**Proteome of human A375 melanoma cells treated with gemcitabine, vemurafenib and the JNK inhibitor JNK-IN-8 (rows 1–179 of 358)**

A375 is a BRAF V600E melanoma cell line. Here it was exposed for 24 h to the DMSO vehicle, gemcitabine, vemurafenib, the JNK inhibitor JNK-IN-8, or either drug combined with JNK-IN-8. Gemcitabine is a cytidine analog that is incorporated into DNA and inhibits ribonucleotide reductase, stalling replication and causing DNA damage. Vemurafenib selectively inhibits mutant BRAF and shuts down MAPK/ERK signalling, while JNK-IN-8 covalently blocks JNK and so prevents activation of the transcription factor c-Jun.

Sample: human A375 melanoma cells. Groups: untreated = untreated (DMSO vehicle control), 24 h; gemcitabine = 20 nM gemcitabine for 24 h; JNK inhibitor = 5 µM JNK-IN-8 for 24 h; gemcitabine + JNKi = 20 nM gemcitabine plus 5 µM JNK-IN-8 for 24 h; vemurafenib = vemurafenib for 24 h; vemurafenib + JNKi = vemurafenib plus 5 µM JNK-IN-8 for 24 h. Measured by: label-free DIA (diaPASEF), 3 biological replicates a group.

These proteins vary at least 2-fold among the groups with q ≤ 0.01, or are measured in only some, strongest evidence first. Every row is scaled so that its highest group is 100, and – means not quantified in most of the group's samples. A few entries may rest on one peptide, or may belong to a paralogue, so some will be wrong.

| symbol | protein | untreated | gemcitabine | JNK inhibitor | gemcitabine + JNKi | vemurafenib | vemurafenib + JNKi |
| --- | --- | --- | --- | --- | --- | --- | --- |
| PCLAF | PCNA-associated factor | 68 | 100 | 37 | 39 | 3 | 5 |
| HMGCS1 | Hydroxymethylglutaryl-CoA synthase, cytoplasmic | 23 | 20 | 100 | 75 | 11 | 12 |
| PHLDA1 | Pleckstrin homology-like domain family A member 1 | 56 | 75 | 65 | 100 | 15 | 13 |
| TACC3 | Transforming acidic coiled-coil-containing protein 3 | 38 | 100 | 27 | 36 | 7 | 9 |
| CKAP2 | Cytoskeleton-associated protein 2 | 41 | 100 | 34 | 38 | 7 | 18 |
| CDCA5 | Sororin | 35 | 100 | 34 | 39 | 7 | 17 |
| SMTN | Smoothelin | 33 | 100 | 19 | 22 | – | 11 |
| ANLN | Anillin | 48 | 100 | 31 | 31 | 15 | 16 |
| TK1 | Thymidine kinase, cytosolic | 35 | 100 | 27 | 30 | – | 12 |
| KPNA2 | Importin subunit alpha-1 | 80 | 100 | 60 | 66 | 16 | 27 |
| ST8SIA4 | CMP-N-acetylneuraminate-poly-alpha-2,8-sialyltransferase | 13 | 14 | 31 | 37 | 66 | 100 |
| UHRF1 | E3 ubiquitin-protein ligase UHRF1 | 100 | 78 | 61 | 59 | 18 | 28 |
| FOXD3 | Forkhead box protein D3 | 21 | 13 | 23 | 24 | 100 | 65 |
| KPNA7 | Importin subunit alpha-8 | 69 | 100 | 56 | – | 14 | 21 |
| PIMREG | Protein PIMREG | 50 | 100 | 43 | 63 | 10 | 28 |
| KIF2C | Kinesin-like protein KIF2C | 79 | 100 | 55 | 49 | 22 | 33 |
| KLF13 | Krueppel-like factor 13 | 17 | 11 | 28 | 20 | 88 | 100 |
| UCK2 | Uridine-cytidine kinase 2 | 100 | 77 | 86 | 59 | 30 | 20 |
| GTSE1 | G2 and S phase-expressed protein 1 | 48 | 100 | 37 | 40 | – | 17 |
| NIBAN1 | Protein Niban 1 | 46 | 38 | 34 | 23 | 100 | 72 |
| PHLDA2 | Pleckstrin homology-like domain family A member 2 | 60 | 100 | 47 | 54 | – | 10 |
| FAM193A | Protein FAM193A | 100 | 25 | 96 | 29 | 76 | 68 |
| BGN | Biglycan | 9 | 12 | 13 | 24 | 48 | 100 |
| TYMS | Thymidylate synthase | 100 | 70 | 70 | 55 | 25 | 25 |
| S100P | Protein S100-P | 12 | 17 | 38 | 29 | 100 | 99 |
| JUN | Transcription factor Jun | 32 | 100 | 18 | 30 | 53 | 44 |
| TP53INP2 | Tumor protein p53-inducible nuclear protein 2 | 13 | 18 | 23 | 23 | 91 | 100 |
| MDK | Midkine | 14 | 19 | 18 | 15 | 39 | 100 |
| TOP2A | DNA topoisomerase 2-alpha | 80 | 100 | 63 | 56 | 27 | 34 |
| SAMD11 | Sterile alpha motif domain-containing protein 11 | – | – | 11 | – | 100 | 88 |
| LDLR | Low-density lipoprotein receptor | 45 | 48 | 86 | 100 | 21 | 44 |
| RNF150 | RING finger protein 150 | 19 | 28 | 29 | 49 | 100 | 90 |
| TPX2 | Targeting protein for Xklp2 | 51 | 100 | 41 | 55 | 12 | 23 |
| INCENP | Inner centromere protein | 55 | 100 | 41 | 57 | 16 | 28 |
| CLSPN | Claspin | 47 | 100 | 34 | 39 | 11 | 8 |
| FDFT1 | Squalene synthase | 33 | 31 | 100 | 86 | – | 24 |
| SLBP | Histone RNA hairpin-binding protein | 50 | 100 | 48 | 78 | 20 | 20 |
| KIFC1 | Kinesin-like protein KIFC1 | 86 | 100 | 64 | 57 | 23 | 33 |
| ATAD2 | ATPase family AAA domain-containing protein 2 | 100 | 53 | 70 | 58 | 28 | 39 |
| SGO1 | Shugoshin 1 | 41 | 100 | 25 | 37 | – | 16 |
| GPRIN1 | G protein-regulated inducer of neurite outgrowth 1 | 99 | 100 | 63 | 62 | 23 | 34 |
| SEMA3C | Semaphorin-3C | 19 | 31 | 37 | 43 | 85 | 100 |
| HMMR | Hyaluronan mediated motility receptor | 85 | 100 | 71 | 84 | 24 | 34 |
| HMOX1 | Heme oxygenase 1 | 27 | 25 | 37 | 30 | 60 | 100 |
| ZNF195 | Zinc finger protein 195 | 26 | 41 | 63 | 100 | 17 | 50 |
| CENPF | Centromere protein F | 80 | 100 | 59 | 64 | 29 | 48 |
| BLM | RecQ-like DNA helicase BLM | 60 | 100 | 45 | 40 | 24 | 31 |
| PCK2 | Phosphoenolpyruvate carboxykinase [GTP], mitochondrial | 43 | 36 | 43 | 37 | 100 | 93 |
| UBE2C | Ubiquitin-conjugating enzyme E2 C | 100 | 93 | 57 | 85 | 20 | 27 |
| AURKA | Aurora kinase A | 92 | 100 | 66 | 66 | – | 20 |
| PRC1 | Protein regulator of cytokinesis 1 | 49 | 100 | 43 | 55 | 31 | 32 |
| MAFF | Transcription factor MafF | 46 | 100 | 48 | 65 | 15 | 26 |
| RRM2 | Ribonucleoside-diphosphate reductase subunit M2 | 55 | 100 | 31 | 27 | – | – |
| AAGAB | Alpha- and gamma-adaptin-binding protein p34 | 15 | 36 | 16 | 100 | 11 | 41 |
| ZKSCAN4 | Zinc finger protein with KRAB and SCAN domains 4 | 56 | 27 | 61 | 43 | 100 | 73 |
| ZFP36L2 | mRNA decay activator protein ZFP36L2 | 93 | 100 | 87 | 88 | 30 | 27 |
| NUSAP1 | Nucleolar and spindle-associated protein 1 | 100 | 94 | 76 | 87 | 16 | 42 |
| SPDL1 | Protein Spindly | 83 | 100 | 66 | 76 | 24 | 40 |
| SPATS2L | SPATS2-like protein | 78 | 100 | 74 | 76 | 44 | 37 |
| AHNAK2 | Protein AHNAK2 | 23 | 28 | 26 | 29 | 63 | 100 |
| DHFR | Dihydrofolate reductase | 73 | 100 | 59 | 76 | 42 | 34 |
| FAM234A | Protein FAM234A | 25 | 28 | 45 | 53 | 70 | 100 |
| UBE2T | Ubiquitin-conjugating enzyme E2 T | 100 | 88 | 66 | 73 | 19 | 33 |
| SDC4 | Syndecan-4 | 20 | 18 | 26 | 34 | 35 | 100 |
| SFRP1 | Secreted frizzled-related protein 1 | 36 | 54 | 87 | 100 | 31 | 64 |
| CDCA2 | Cell division cycle-associated protein 2 | 77 | 100 | 49 | 70 | 27 | 31 |
| CRIPT | Cysteine-rich PDZ-binding protein | 45 | 92 | 61 | 100 | 24 | 27 |
| ETV3 | ETS translocation variant 3 | 93 | 100 | 100 | 94 | 44 | 37 |
| KIF11 | Kinesin-like protein KIF11 | 79 | 100 | 55 | 42 | 26 | 26 |
| SKA1 | SKA complex subunit 1 | 86 | 100 | 47 | 57 | 32 | 27 |
| AFAP1 | Actin filament-associated protein 1 | 100 | 83 | 98 | 88 | 41 | 40 |
| MKI67 | Proliferation marker protein Ki-67 | 87 | 100 | 55 | 61 | 23 | 44 |
| KIF22 | Kinesin-like protein KIF22 | 86 | 100 | 66 | 61 | 32 | 38 |
| CHEK1 | Serine/threonine-protein kinase Chk1 | 100 | 57 | 78 | 53 | 30 | 31 |
| FHL3 | Four and a half LIM domains protein 3 | 38 | 100 | 31 | 49 | 27 | 26 |
| ADGRG6 | Adhesion G-protein coupled receptor G6 | 23 | 38 | 38 | 42 | 82 | 100 |
| SKA3 | Spindle and kinetochore-associated protein 3 | 62 | 100 | 48 | 50 | 29 | 27 |
| MYBL2 | Myb-related protein B | 55 | 100 | 41 | 48 | 27 | – |
| HMGN3 | High mobility group nucleosome-binding domain-containing protein 3 | 37 | 27 | 27 | 18 | 100 | 90 |
| RER1 | Protein RER1 | 100 | 18 | 83 | – | 73 | 49 |
| LBR | Delta(14)-sterol reductase LBR | 40 | 26 | 37 | 30 | 44 | 100 |
| UBE2A | Ubiquitin-conjugating enzyme E2 A | 37 | 95 | 43 | 100 | 28 | 40 |
| TMEM51 | Transmembrane protein 51 | 30 | 42 | 33 | 28 | 97 | 100 |
| RETREG1 | Reticulophagy regulator 1 | 39 | 31 | 73 | 54 | 78 | 100 |
| CD320 | CD320 antigen | 35 | 68 | 48 | 100 | 20 | 44 |
| KRT18 | Keratin, type I cytoskeletal 18 | 74 | 100 | 53 | 60 | 38 | 41 |
| GEMIN2 | Gem-associated protein 2 | 63 | 29 | 67 | 40 | 100 | 73 |
| POLR1H | DNA-directed RNA polymerase I subunit RPA12 | 23 | 100 | 31 | 91 | 35 | 85 |
| CDCA8 | Borealin | 62 | 100 | 46 | 63 | 19 | 37 |
| RAD51AP1 | RAD51-associated protein 1 | 64 | 100 | 54 | 62 | 22 | 28 |
| SYT11 | Synaptotagmin-11 | 52 | 41 | 66 | 57 | 96 | 100 |
| MTPN | Myotrophin | 33 | 42 | 35 | 100 | 28 | 26 |
| ULK1 | Serine/threonine-protein kinase ULK1 | 68 | 34 | 59 | 56 | 96 | 100 |
| DNAH11 | Dynein axonemal heavy chain 11 | 100 | 33 | 88 | 22 | 76 | 51 |
| SPRY2 | Protein sprouty homolog 2 | 94 | 72 | 97 | 100 | 37 | 66 |
| CDKN1C | Cyclin-dependent kinase inhibitor 1C | 86 | 23 | 59 | 95 | 100 | 99 |
| H2BC18 | Histone H2B type 2-F | 42 | 18 | 30 | 32 | 68 | 100 |
| SMAP | Small acidic protein | 62 | 23 | 53 | 26 | 100 | 81 |
| PRUNE2 | Protein prune homolog 2 | – | – | 33 | 35 | 81 | 100 |
| UBE2S | Ubiquitin-conjugating enzyme E2 S | 69 | 100 | 54 | 59 | 28 | 30 |
| LRATD2 | Protein LRATD2 | 75 | 84 | 100 | 97 | 36 | 31 |
| PRRX1 | Paired mesoderm homeobox protein 1 | 57 | 49 | 100 | 92 | 34 | 31 |
| PBK | Lymphokine-activated killer T-cell-originated protein kinase | 80 | 100 | 72 | 77 | 39 | 35 |
| CTSZ | Cathepsin Z | 44 | 100 | 53 | 76 | 47 | 38 |
| NCAPG2 | Condensin-2 complex subunit G2 | 100 | 83 | 83 | 64 | 35 | 51 |
| MAP1B | Microtubule-associated protein 1B | 36 | 47 | 34 | 40 | 99 | 100 |
| SDC2 | Syndecan-2 | 32 | 40 | 86 | 76 | 40 | 100 |
| SEMA7A | Semaphorin-7A | 100 | 95 | 60 | 47 | – | 34 |
| DPYSL4 | Dihydropyrimidinase-related protein 4 | 100 | – | 85 | 26 | – | 61 |
| MSMO1 | Methylsterol monooxygenase 1 | 28 | 24 | 100 | 63 | – | – |
| CXADR | Coxsackievirus and adenovirus receptor | 35 | 53 | 44 | 59 | 100 | 90 |
| ASF1B | Histone chaperone ASF1B | 75 | 100 | 56 | 75 | 35 | 37 |
| CKAP2L | Cytoskeleton-associated protein 2-like | 76 | 100 | 34 | 34 | – | 24 |
| CDKN2D | Cyclin-dependent kinase 4 inhibitor D | 100 | 80 | 45 | 59 | 29 | 38 |
| VGF | Neurosecretory protein VGF | 42 | 47 | 79 | 100 | 20 | 72 |
| TRIM2 | Tripartite motif-containing protein 2 | 40 | 34 | 47 | 41 | 100 | 63 |
| BNIP3 | BCL2/adenovirus E1B 19 kDa protein-interacting protein 3 | 94 | 100 | 93 | 86 | 32 | 48 |
| SMN1 | Survival motor neuron protein | 65 | 83 | 60 | 100 | 42 | 39 |
| ADGRG1 | Adhesion G-protein coupled receptor G1 | 37 | 44 | 63 | 69 | 96 | 100 |
| IDI1 | Isopentenyl-diphosphate Delta-isomerase 1 | 52 | 50 | 100 | 81 | 37 | 37 |
| PBXIP1 | Pre-B-cell leukemia transcription factor-interacting protein 1 | 25 | 31 | 41 | 52 | 78 | 100 |
| AHCYL2 | Adenosylhomocysteinase 3 | 63 | 38 | 66 | 53 | 67 | 100 |
| AKAP12 | A-kinase anchor protein 12 | 70 | 100 | 91 | 94 | 37 | 43 |
| CSRP2 | Cysteine and glycine-rich protein 2 | 57 | 100 | 49 | 55 | 33 | 34 |
| CTH | Cystathionine gamma-lyase | 43 | 29 | 45 | 40 | 100 | 75 |
| ORC6 | Origin recognition complex subunit 6 | 83 | 100 | 72 | 81 | 38 | 43 |
| AKR1C2 | Aldo-keto reductase family 1 member C2 | 35 | 53 | 100 | 89 | 38 | 27 |
| PHF5A | PHD finger-like domain-containing protein 5A | 32 | 60 | 57 | 100 | 36 | 58 |
| TIMP1 | Metalloproteinase inhibitor 1 | 60 | 100 | 65 | 89 | 35 | 52 |
| ERRFI1 | ERBB receptor feedback inhibitor 1 | 68 | 100 | 58 | 89 | 24 | – |
| CCNB1 | G2/mitotic-specific cyclin-B1 | 97 | 100 | 56 | 41 | – | – |
| LAMB1 | Laminin subunit beta-1 | 93 | 97 | 96 | 100 | 65 | 48 |
| HLA-DMA | HLA class II histocompatibility antigen, DM alpha chain | 34 | 99 | 57 | 100 | 32 | 50 |
| APOE | Apolipoprotein E | 29 | 49 | 67 | 100 | 44 | 58 |
| LNPK | Endoplasmic reticulum junction formation protein lunapark | 61 | 40 | 59 | 50 | 54 | 100 |
| ARID5B | AT-rich interactive domain-containing protein 5B | 37 | 38 | 43 | 40 | 76 | 100 |
| GPR107 | Protein GPR107 | 29 | 31 | 36 | 43 | 73 | 100 |
| CKS2 | Cyclin-dependent kinases regulatory subunit 2 | 80 | 58 | 78 | 100 | 32 | 40 |
| BTG2 | Protein BTG2 | 24 | 100 | 34 | – | 39 | – |
| BTD | Biotinidase | 46 | 35 | 49 | 54 | 78 | 100 |
| APLP2 | Amyloid beta precursor like protein 2 | 27 | 37 | 51 | 100 | 41 | 92 |
| PDE3A | cGMP-inhibited 3',5'-cyclic phosphodiesterase 3A | 53 | 39 | 100 | 72 | 35 | 56 |
| LAMB2 | Laminin subunit beta-2 | 45 | 43 | 55 | 53 | 79 | 100 |
| FOXO1 | Forkhead box protein O1 | 45 | 77 | 91 | 100 | 37 | 40 |
| PAIP2 | Polyadenylate-binding protein-interacting protein 2 | 50 | 92 | 55 | 100 | 43 | 26 |
| STX7 | Syntaxin-7 | 33 | 31 | 34 | 32 | 57 | 100 |
| FAM3C | Protein FAM3C | 74 | 94 | 74 | 100 | 44 | 43 |
| SPNS1 | Protein spinster homolog 1 | 89 | 36 | 89 | 51 | 87 | 100 |
| ALDH1L2 | Mitochondrial 10-formyltetrahydrofolate dehydrogenase | 40 | 38 | 45 | 73 | 89 | 100 |
| URM1 | Ubiquitin-related modifier 1 | 56 | 99 | 83 | 100 | 39 | 56 |
| GMNN | Geminin | 44 | 100 | 37 | 52 | – | – |
| TTK | Dual specificity protein kinase TTK | 100 | 96 | 74 | 76 | – | 42 |
| CCDC85B | Coiled-coil domain-containing protein 85B | 67 | 79 | 60 | 100 | 46 | 41 |
| TSHZ2 | Teashirt homolog 2 | 100 | 43 | 60 | 69 | 32 | 37 |
| BUD31 | Protein BUD31 homolog | 58 | 100 | 54 | 81 | 38 | 59 |
| PCYT1A | Choline-phosphate cytidylyltransferase A | 42 | 88 | 46 | 81 | 100 | 72 |
| PHLPP1 | PH domain leucine-rich repeat-containing protein phosphatase 1 | 64 | 33 | 68 | 76 | 100 | 81 |
| HELLS | Lymphoid-specific helicase | 100 | 78 | 66 | 70 | 42 | 46 |
| PCBD2 | Pterin-4-alpha-carbinolamine dehydratase 2 | 27 | 54 | 39 | 54 | 100 | 93 |
| DYNLL1 | Dynein light chain 1, cytoplasmic | 93 | 54 | 100 | 42 | 89 | 79 |
| ZKSCAN1 | Zinc finger protein with KRAB and SCAN domains 1 | 40 | 46 | 39 | 45 | 100 | 79 |
| HDAC5 | Histone deacetylase 5 | 28 | 36 | 28 | 53 | 81 | 100 |
| SCO1 | Protein SCO1 homolog, mitochondrial | 27 | 54 | 47 | 64 | 100 | 82 |
| PDCD4 | Programmed cell death protein 4 | 40 | 67 | 63 | 94 | 100 | 89 |
| BIRC5 | Baculoviral IAP repeat-containing protein 5 | 34 | 100 | 39 | 74 | – | 30 |
| CHAF1A | Chromatin assembly factor 1 subunit A | 67 | 100 | 57 | 76 | 38 | 47 |
| PPFIBP1 | Liprin-beta-1 | 88 | 100 | 81 | 87 | 66 | 48 |
| CENPH | Centromere protein H | 88 | 100 | 61 | 70 | 45 | 43 |
| TCF3 | Transcription factor E2-alpha | 100 | 100 | 86 | 85 | 54 | 38 |
| FRMD4A | FERM domain-containing protein 4A | 76 | 100 | 71 | 88 | 44 | 40 |
| CNTN1 | Contactin-1 | 38 | 28 | 42 | 34 | 100 | 84 |
| CKB | Creatine kinase B-type | 66 | 100 | 59 | 65 | 70 | 41 |
| CDK2 | Cyclin-dependent kinase 2 | 85 | 100 | 71 | 72 | 40 | 33 |
| TMX2 | Thioredoxin-related transmembrane protein 2 | 70 | 45 | 100 | 71 | 45 | 69 |
| TMEM59 | Transmembrane protein 59 | 44 | 52 | 75 | 66 | 58 | 100 |
| LSS | Lanosterol synthase | 61 | 43 | 95 | 74 | 81 | 100 |
| RIF1 | Telomere-associated protein RIF1 | 100 | 87 | 79 | 80 | 44 | 75 |
| CD99L2 | CD99 antigen-like protein 2 | 28 | 38 | 60 | 60 | 70 | 100 |
| MAP1LC3A | Microtubule-associated protein 1 light chain 3 alpha | – | 43 | 50 | 73 | 100 | 92 |

Proliferation and DNA-synthesis proteins such as PCLAF, TK1, TYMS and TOP2A are lowest in both vemurafenib groups, and the ERK target PHLDA1 falls there too, as expected when MAPK signalling is blocked in BRAF-mutant cells. FOXD3, a transcription factor known to be induced by BRAF inhibition in melanoma, peaks with vemurafenib. c-Jun is highest with gemcitabine alone and much lower when JNK-IN-8 is added, while gemcitabine also raises replication and mitotic proteins (PCLAF, TACC3, TK1), consistent with cells accumulating in S phase.